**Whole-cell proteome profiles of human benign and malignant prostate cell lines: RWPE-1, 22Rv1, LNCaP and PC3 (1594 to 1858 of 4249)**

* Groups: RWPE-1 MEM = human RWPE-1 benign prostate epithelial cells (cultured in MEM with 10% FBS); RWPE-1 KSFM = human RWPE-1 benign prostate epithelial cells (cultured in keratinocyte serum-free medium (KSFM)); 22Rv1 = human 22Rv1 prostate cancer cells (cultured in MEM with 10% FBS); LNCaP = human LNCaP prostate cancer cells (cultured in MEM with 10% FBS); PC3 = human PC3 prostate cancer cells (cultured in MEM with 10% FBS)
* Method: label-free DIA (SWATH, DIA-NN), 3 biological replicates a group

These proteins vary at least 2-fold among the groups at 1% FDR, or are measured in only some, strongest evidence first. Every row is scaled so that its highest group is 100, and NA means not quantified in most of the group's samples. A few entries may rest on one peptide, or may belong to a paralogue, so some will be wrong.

| gene | protein id | RWPE-1 MEM | RWPE-1 KSFM | 22Rv1 | LNCaP | PC3 |
| --- | --- | --- | --- | --- | --- | --- |
| PMVK | Q15126 | 40 | 43 | 100 | 71 | 57 |
| VMP1 | Q96GC9 | 59 | 42 | 35 | 77 | 100 |
| LYPLA2 | O95372 | 76 | 65 | 42 | 39 | 100 |
| CD99 | P14209 | NA | NA | 9 | 100 | 90 |
| GINS3 | Q9BRX5 | 30 | 42 | 100 | 81 | 29 |
| SEMA4B | Q9NPR2 | 22 | 16 | NA | 9 | 100 |
| HDGF | P51858 | 95 | 100 | 83 | 63 | 36 |
| TXNDC16 | Q9P2K2 | 21 | NA | 57 | 100 | 54 |
| FNTB | P49356 | 33 | 32 | 28 | 50 | 100 |
| TUFM | P49411 | 73 | 92 | 84 | 100 | 41 |
| S100P | P25815 | 100 | 21 | 15 | 38 | 15 |
| SMARCA1 | P28370 | 29 | 11 | NA | NA | 100 |
| PDZD11 | Q5EBL8 | 35 | 31 | 100 | 78 | 80 |
| NUFIP2 | Q7Z417 | 100 | 60 | 36 | 50 | 41 |
| NEK7 | Q8TDX7 | 100 | 70 | 75 | 46 | 33 |
| CD82 | P27701 | 100 | 99 | 14 | 12 | 11 |
| SLC9A6 | Q92581 | 70 | 64 | 26 | 45 | 100 |
| ACAD11 | Q709F0 | 69 | 100 | 53 | 56 | 31 |
| SH3YL1 | Q96HL8 | 100 | 63 | NA | NA | 19 |
| ATP5IF1 | Q9UII2 | 79 | 100 | 69 | 62 | 30 |
| FH | P07954 | 41 | 44 | 100 | 84 | 68 |
| PGGT1B | P53609 | 51 | 53 | 100 | 87 | 33 |
| STMN2 | Q93045 | 66 | 87 | 100 | 26 | 60 |
| RMDN1 | Q96DB5 | 35 | 39 | 62 | 100 | 47 |
| CASP7 | P55210 | 100 | 65 | 30 | 47 | 34 |
| SEC22B | O75396 | 41 | 38 | 47 | 73 | 100 |
| RNASEH2B | Q5TBB1 | 68 | 78 | 53 | 100 | 33 |
| MTERF4 | Q7Z6M4 | 67 | 90 | 100 | 85 | 33 |
| TMEM51 | Q9NW97 | 100 | 75 | 17 | NA | NA |
| DCAF16 | Q9NXF7 | 30 | 48 | 45 | 100 | 62 |
| STK3 | Q13188 | 100 | 72 | 56 | 31 | 46 |
| CDK6 | Q00534 | 23 | 26 | NA | 13 | 100 |
| MGAT1 | P26572 | 100 | 81 | 36 | 44 | 66 |
| PTBP3 | O95758 | 92 | 92 | 100 | 33 | 56 |
| ZFYVE19 | Q96K21 | 75 | 76 | 58 | 27 | 100 |
| AP3S2 | P59780 | 35 | 24 | 45 | 100 | 59 |
| LMNB2 | Q03252 | 94 | 100 | 81 | 39 | 53 |
| CMSS1 | Q9BQ75 | 85 | 100 | 42 | 40 | 46 |
| SPIRE1 | Q08AE8 | 37 | 24 | 25 | 32 | 100 |
| SPHK1 | Q9NYA1 | 47 | 24 | NA | NA | 100 |
| TSG101 | Q99816 | 83 | 62 | 37 | 57 | 100 |
| HPDL | Q96IR7 | 55 | 100 | 30 | NA | NA |
| SEPHS1 | P49903 | 87 | 87 | 74 | 100 | 39 |
| OXSM | Q9NWU1 | 36 | 44 | 84 | 100 | 45 |
| SMC3 | Q9UQE7 | 95 | 100 | 59 | 60 | 37 |
| TOR3A | Q9H497 | 36 | 16 | 64 | 100 | 39 |
| AKAP13 | Q12802 | 100 | 90 | 33 | 25 | 50 |
| CHCHD6 | Q9BRQ6 | 77 | 73 | 100 | 33 | 42 |
| ADI1 | Q9BV57 | 43 | 51 | 100 | 34 | 43 |
| TWF1 | Q12792 | 50 | 40 | 64 | 54 | 100 |
| ACACA | Q13085 | 35 | 37 | 100 | 78 | 55 |
| DLGAP4 | Q9Y2H0 | 100 | 69 | 43 | 30 | 71 |
| ALDH1A1 | P00352 | 100 | 69 | 24 | NA | NA |
| ATXN3 | P54252 | 100 | 87 | 46 | 86 | 32 |
| LCN2 | P80188 | 100 | NA | NA | NA | 23 |
| ARAP1 | Q96P48 | 74 | 78 | 29 | 40 | 100 |
| TRIM26 | Q12899 | 100 | 72 | 34 | 32 | 62 |
| EMC7 | Q9NPA0 | 84 | 79 | 35 | 81 | 100 |
| WFS1 | O76024 | 20 | 22 | 13 | 60 | 100 |
| AP1S1 | P61966 | 40 | 37 | 100 | 72 | 43 |
| B3GALT6 | Q96L58 | 31 | 33 | 32 | 96 | 100 |
| GMDS | O60547 | 38 | 42 | 62 | 72 | 100 |
| QDPR | P09417 | 50 | 60 | 33 | 100 | 60 |
| BCCIP | Q9P287 | 96 | 100 | 51 | 68 | 32 |
| HTT | P42858 | 28 | 38 | 100 | 45 | 79 |
| HGH1 | Q9BTY7 | 35 | 38 | 92 | 49 | 100 |
| L3HYPDH | Q96EM0 | 29 | 32 | NA | 23 | 100 |
| HNRNPAB | Q99729 | 78 | 100 | 56 | 39 | 35 |
| RAB25 | P57735 | 100 | 64 | 23 | 37 | NA |
| RPS6KA1 | Q15418 | 69 | 68 | 40 | 40 | 100 |
| NAE1 | Q13564 | 41 | 50 | 93 | 100 | 43 |
| SLC25A12 | O75746 | 100 | 99 | 34 | 66 | 73 |
| FGGY | Q96C11 | 14 | NA | 20 | 100 | 80 |
| ST14 | Q9Y5Y6 | 100 | 30 | 25 | 34 | NA |
| DECR1 | Q16698 | 47 | 44 | 100 | 50 | 98 |
| AP2A1 | O95782 | 56 | 54 | 37 | 41 | 100 |
| AIFM1 | O95831 | 44 | 57 | 68 | 100 | 43 |
| STT3B | Q8TCJ2 | 49 | 46 | 100 | 40 | 81 |
| IFT27 | Q9BW83 | 32 | 35 | 96 | 100 | 89 |
| TIMMDC1 | Q9NPL8 | 33 | 39 | 77 | 100 | 77 |
| RUFY2 | Q8WXA3 | 60 | 46 | 50 | 31 | 100 |
| TAMM41 | Q96BW9 | 33 | 26 | 89 | 100 | 55 |
| CEPT1 | Q9Y6K0 | 75 | 100 | 39 | 36 | 45 |
| DNAJB6 | O75190 | 33 | 28 | 78 | 47 | 100 |
| NOTCH1 | P46531 | 98 | 100 | 29 | 31 | NA |
| PC | P11498 | 69 | 82 | 81 | 100 | 41 |
| PTRH1 | Q86Y79 | 45 | 56 | 35 | 100 | 49 |
| FKBP1A | P62942 | 42 | 51 | 33 | 55 | 100 |
| ATP13A1 | Q9HD20 | 37 | 43 | 74 | 64 | 100 |
| VRK1 | Q99986 | 67 | 100 | 36 | 44 | 40 |
| BLOC1S4 | Q9NUP1 | 39 | 29 | 100 | 94 | 97 |
| UCHL3 | P15374 | 59 | 67 | 42 | 100 | 37 |
| GTF2A1 | P52655 | 44 | 54 | 55 | 100 | 27 |
| GRSF1 | Q12849 | 41 | 43 | 79 | 100 | 75 |
| PDP1 | Q9P0J1 | 100 | 86 | 47 | 37 | 96 |
| RTN4IP1 | Q8WWV3 | 84 | 100 | 84 | 82 | 38 |
| KIF11 | P52732 | 62 | 100 | 61 | 28 | 53 |
| SEC11A | P67812 | 84 | 80 | 100 | 44 | 40 |
| GOLGA4 | Q13439 | 42 | 35 | 40 | 47 | 100 |
| PLK1 | P53350 | 46 | 71 | 53 | 24 | 100 |
| RABL3 | Q5HYI8 | 42 | 43 | 100 | 74 | 100 |
| RAET1L/RAET1G/ULBP2 | Q5VY80 | 100 | 20 | NA | 15 | NA |
| PEX2 | P28328 | 35 | 17 | 100 | 41 | NA |
| CCDC86 | Q9H6F5 | 100 | 96 | 32 | 60 | 40 |
| MMTAG2 | Q9BU76 | 32 | 39 | 100 | 38 | 49 |
| SMAD4 | Q13485 | 37 | 40 | 100 | 54 | 63 |
| PICK1 | Q9NRD5 | 31 | 26 | 84 | 100 | 27 |
| PPP2R2A | P63151 | 44 | 45 | 100 | 89 | 48 |
| BCKDK | O14874 | 36 | 39 | 100 | 94 | 47 |
| BOP1 | Q14137 | 78 | 100 | 40 | 95 | 50 |
| SLC35E1 | Q96K37 | 44 | 39 | 28 | 64 | 100 |
| CHD2 | O14647 | 83 | 100 | 42 | 31 | 49 |
| PHGDH | O43175 | 59 | 71 | 42 | 100 | 44 |
| TAF15 | Q92804 | 87 | 100 | 34 | 41 | 32 |
| UBE2Q1 | Q7Z7E8 | 43 | 35 | 100 | 49 | 64 |
| EXOC5 | O00471 | 57 | 55 | 59 | 35 | 100 |
| DMAC2L | Q99766 | 39 | 42 | 29 | 100 | 25 |
| ERGIC3 | Q9Y282 | 52 | 43 | 31 | 47 | 100 |
| TBCB | Q99426 | 39 | 36 | 100 | 99 | 63 |
| ETFDH | Q16134 | 47 | 46 | 54 | 100 | 40 |
| EML3 | Q32P44 | 54 | 57 | 34 | 52 | 100 |
| IFI44 | Q8TCB0 | 23 | NA | NA | NA | 100 |
| PHAX | Q9H814 | 83 | 95 | 72 | 100 | 38 |
| DBR1 | Q9UK59 | 70 | 73 | 90 | 100 | 35 |
| MRPL9 | Q9BYD2 | 63 | 78 | 100 | 98 | 38 |
| TM9SF1 | O15321 | 41 | 37 | 61 | 100 | 60 |
| PARP10 | Q53GL7 | 41 | 44 | 47 | 31 | 100 |
| DNASE2 | O00115 | 50 | 32 | 91 | 100 | 74 |
| CBX8 | Q9HC52 | 36 | 43 | 100 | 87 | 83 |
| LAMC1 | P11047 | 94 | 100 | 35 | 74 | 69 |
| EMC1 | Q8N766 | 84 | 79 | 39 | 86 | 100 |
| CUL4B | Q13620 | 41 | 44 | 49 | 100 | 53 |
| FAS | P25445 | 88 | 100 | 28 | 48 | NA |
| MRPL38 | Q96DV4 | 57 | 77 | 94 | 100 | 42 |
| MRPL47 | Q9HD33 | 62 | 79 | 97 | 100 | 36 |
| DIAPH1 | O60610 | 100 | 82 | 45 | 40 | 38 |
| PSAP | P07602 | 100 | 59 | 42 | 34 | 66 |
| ENAH | Q8N8S7 | 92 | 100 | 58 | 37 | 76 |
| MCAT | Q8IVS2 | 34 | 40 | 62 | 100 | 35 |
| IPO7 | O95373 | 52 | 55 | 45 | 42 | 100 |
| PYM1 | Q9BRP8 | 89 | 99 | 100 | 48 | 35 |
| TFB2M | Q9H5Q4 | 39 | 44 | 100 | 86 | 46 |
| SRGAP2 | O75044 | 83 | 100 | 64 | 27 | 62 |
| TMUB1 | Q9BVT8 | 30 | 28 | 100 | 29 | 84 |
| SORBS3 | O60504 | 37 | 31 | 44 | 21 | 100 |
| GOLPH3L | Q9H4A5 | 38 | 31 | 49 | 48 | 100 |
| GTF2A2 | P52657 | 38 | 39 | 58 | 100 | 18 |
| TIMM13 | Q9Y5L4 | 33 | 28 | 29 | 100 | 31 |
| FKBP8 | Q14318 | 47 | 36 | 85 | 71 | 100 |
| ABHD16A | O95870 | 53 | 38 | 100 | 45 | 79 |
| ELP2 | Q6IA86 | 37 | 45 | 100 | 68 | 59 |
| RAB5A | P20339 | 43 | 39 | 92 | 55 | 100 |
| DOCK4 | Q8N1I0 | NA | NA | 18 | 29 | 100 |
| TFAP2A | P05549 | 100 | 92 | 29 | 28 | 32 |
| SURF2 | Q15527 | 100 | 98 | 45 | 63 | 33 |
| EBNA1BP2 | Q99848 | 88 | 100 | 40 | 57 | 37 |
| DOP1B | Q9Y3R5 | 25 | NA | NA | 38 | 100 |
| DGAT1 | O75907 | 26 | 35 | 44 | 25 | 100 |
| HAGH | Q16775 | 35 | 38 | 71 | 100 | 54 |
| ROCK1 | Q13464 | 48 | 53 | 95 | 40 | 100 |
| SGTB | Q96EQ0 | 61 | 100 | 34 | 96 | 27 |
| DNPEP | Q9ULA0 | 88 | 88 | 41 | 46 | 100 |
| MTFP1 | Q9UDX5 | 34 | 41 | 76 | 100 | 38 |
| GRPEL1 | Q9HAV7 | 38 | 40 | 57 | 100 | 39 |
| SPAG1 | Q07617 | 100 | 78 | 30 | 28 | 79 |
| ADAM9 | Q13443 | 58 | 35 | 65 | 100 | 85 |
| RNASEH2C | Q8TDP1 | 64 | 75 | 51 | 100 | 37 |
| OSBPL8 | Q9BZF1 | 41 | 44 | 100 | 87 | 68 |
| RHOG | P84095 | 97 | 86 | 38 | 44 | 100 |
| GBE1 | Q04446 | 44 | 41 | 53 | 54 | 100 |
| SGF29 | Q96ES7 | 46 | 44 | 100 | 61 | 36 |
| CMPK2 | Q5EBM0 | 23 | NA | 27 | 18 | 100 |
| SYPL1 | Q16563 | 53 | 46 | 38 | 78 | 100 |
| SUN2 | Q9UH99 | 64 | 64 | 72 | 100 | 29 |
| FAIM | Q9NVQ4 | 72 | 40 | 100 | 99 | 27 |
| TMEM256 | Q8N2U0 | 67 | 66 | 74 | 100 | 33 |
| LRBA | P50851 | 36 | 39 | 57 | 100 | 35 |
| YBX3 | P16989 | 100 | 69 | 81 | 56 | 28 |
| OPTN | Q96CV9 | 100 | 45 | NA | NA | 31 |
| CCNB1 | P14635 | 45 | 100 | 43 | 34 | 53 |
| ITPK1 | Q13572 | 35 | 34 | 79 | 100 | 42 |
| YTHDC1 | Q96MU7 | 100 | 95 | 40 | 34 | 40 |
| GFPT1 | Q06210 | 39 | 60 | 91 | 63 | 100 |
| THEM4 | Q5T1C6 | 43 | 52 | 71 | 100 | 28 |
| FRA10AC1 | Q70Z53 | 100 | 82 | 42 | 48 | 30 |
| MCM4 | P33991 | 91 | 74 | 100 | 98 | 42 |
| FLVCR1 | Q9Y5Y0 | 26 | 18 | 100 | 72 | 43 |
| PSME3 | P61289 | 80 | 59 | 86 | 100 | 39 |
| SYNCRIP | O60506 | 87 | 100 | 41 | 44 | 45 |
| EIF6 | P56537 | 99 | 100 | 35 | 49 | 58 |
| SAMD8 | Q96LT4 | 44 | 46 | 24 | 36 | 100 |
| ST13 | P50502 | 42 | 37 | 86 | 100 | 45 |
| MRPL41 | Q8IXM3 | 57 | 72 | 95 | 100 | 36 |
| DHRS4 | Q9BTZ2 | 44 | 46 | 81 | 100 | 38 |
| ADAM10 | O14672 | 100 | 55 | 40 | 79 | 40 |
| TOMM34 | Q15785 | 71 | 68 | 39 | 58 | 100 |
| SCD | O00767 | 87 | 41 | 100 | 73 | 30 |
| ARL15 | Q9NXU5 | 100 | 60 | NA | 34 | 25 |
| MRTO4 | Q9UKD2 | 84 | 100 | 51 | 46 | 39 |
| ATP6V1E1 | P36543 | 50 | 40 | 91 | 100 | 81 |
| PUS1 | Q9Y606 | 76 | 100 | 95 | 69 | 41 |
| PRPS1 | P60891 | 35 | 51 | 35 | 100 | 49 |
| TCAF1 | Q9Y4C2 | 31 | 31 | 100 | 79 | 99 |
| DPYSL4 | O14531 | NA | 72 | 29 | 70 | 100 |
| PPOX | P50336 | 34 | 49 | 62 | 100 | 87 |
| IFI30 | P13284 | 100 | 90 | 22 | NA | 21 |
| SCAMP2 | O15127 | 100 | 69 | 35 | 47 | 59 |
| INPPL1 | O15357 | 41 | 35 | 70 | NA | 100 |
| CRYBG2 | Q8N1P7 | 100 | 37 | 18 | 37 | NA |
| PLEKHA2 | Q9HB19 | 25 | 31 | 17 | NA | 100 |
| PSIP1 | O75475 | 70 | 100 | 50 | 33 | 57 |
| NAA20 | P61599 | 47 | 54 | 100 | 35 | 84 |
| MTPAP | Q9NVV4 | 59 | 70 | 76 | 100 | 38 |
| MRPL21 | Q7Z2W9 | 62 | 70 | 84 | 100 | 41 |
| NME6 | O75414 | 29 | 25 | 100 | 64 | 57 |
| TRIM21 | P19474 | 100 | 47 | NA | 30 | 71 |
| TBL1X | O60907 | NA | 25 | 49 | 79 | 100 |
| CREG1 | O75629 | 35 | 23 | 73 | 100 | 27 |
| HADHA | P40939 | 91 | 100 | 51 | 51 | 46 |
| PMPCA | Q10713 | 82 | 100 | 90 | 72 | 43 |
| GOT2 | P00505 | 62 | 68 | 61 | 100 | 36 |
| PAFAH1B3 | Q15102 | 39 | 46 | 100 | 51 | NA |
| LDLR | P01130 | 97 | 60 | 35 | NA | 100 |
| TBCEL | Q5QJ74 | 35 | 37 | 77 | 100 | 80 |
| HMGB1 | P09429 | 90 | 100 | 83 | 99 | 41 |
| EIF2AK4 | Q9P2K8 | 33 | 34 | 50 | 100 | 84 |
| LONP2 | Q86WA8 | 39 | 36 | 45 | 100 | 30 |
| SIGMAR1 | Q99720 | 88 | 100 | 87 | 61 | 32 |
| WASF2 | Q9Y6W5 | 100 | 86 | 61 | 36 | 71 |
| AK1 | P00568 | 81 | 100 | 51 | 56 | 41 |
| PTPN23 | Q9H3S7 | 39 | 38 | 85 | 47 | 100 |
| YBX2 | Q9Y2T7 | 24 | 43 | 100 | 32 | 31 |
| GK | P32189 | 48 | 51 | 36 | 46 | 100 |
| CD58 | P19256 | 100 | 87 | 29 | 37 | 65 |
| MYD88 | Q99836 | 46 | 25 | 47 | 59 | 100 |
| SLC25A17 | O43808 | 48 | 60 | 79 | 100 | 35 |
| PWP2 | Q15269 | 86 | 100 | 34 | 55 | 72 |
| CTSB | P07858 | 83 | 60 | 33 | 100 | 64 |
| GRAMD2B | Q96HH9 | 23 | 16 | NA | 23 | 100 |
| CHORDC1 | Q9UHD1 | 47 | 43 | 42 | 100 | 74 |
| NBN | O60934 | 91 | 100 | 35 | 70 | 59 |
| GNB4 | Q9HAV0 | 100 | 93 | 94 | 36 | 94 |
| ARF5 | P84085 | 44 | 39 | 100 | 53 | 49 |
| CYB5R3 | P00387 | 42 | 47 | 42 | 37 | 100 |
| FRMD8 | Q9BZ67 | 59 | 41 | 27 | 35 | 100 |
| PPAT | Q06203 | 40 | 58 | 90 | 100 | 48 |
| TRIM29 | Q14134 | 87 | 100 | NA | 10 | 31 |
| ARFGAP1 | Q8N6T3 | 75 | 75 | 40 | 50 | 100 |
| MDP1 | Q86V88 | 36 | 42 | 100 | 78 | 77 |
| SH3BP5L | Q7L8J4 | 30 | 30 | 52 | 28 | 100 |
| PKP1 | Q13835 | 85 | 100 | NA | 23 | 42 |
| GDI1 | P31150 | 43 | 48 | 100 | 65 | 98 |
| RDH10 | Q8IZV5 | 42 | 31 | 24 | 28 | 100 |
| SEPTIN11 | Q9NVA2 | 41 | 51 | 93 | 100 | 92 |
| LCLAT1 | Q6UWP7 | 42 | 47 | 48 | 39 | 100 |
| SUN1 | O94901 | 98 | 90 | 57 | 30 | 100 |
| MYO9B | Q13459 | 50 | 46 | 39 | 22 | 100 |
| LMF1 | Q96S06 | NA | NA | 22 | 17 | 100 |
| ADAM15 | Q13444 | 52 | 32 | 92 | 95 | 100 |
| SPINT2 | O43291 | 100 | 59 | 69 | 37 | 48 |
| SLC25A30 | Q5SVS4 | 24 | 27 | 51 | 100 | 41 |
| SOX9 | P48436 | 20 | NA | NA | NA | 100 |
| RPP30 | P78346 | 76 | 67 | 53 | 100 | 40 |
| ANXA3 | P12429 | 100 | 78 | 12 | NA | 98 |
| MAP1S | Q66K74 | 40 | 49 | 70 | 72 | 100 |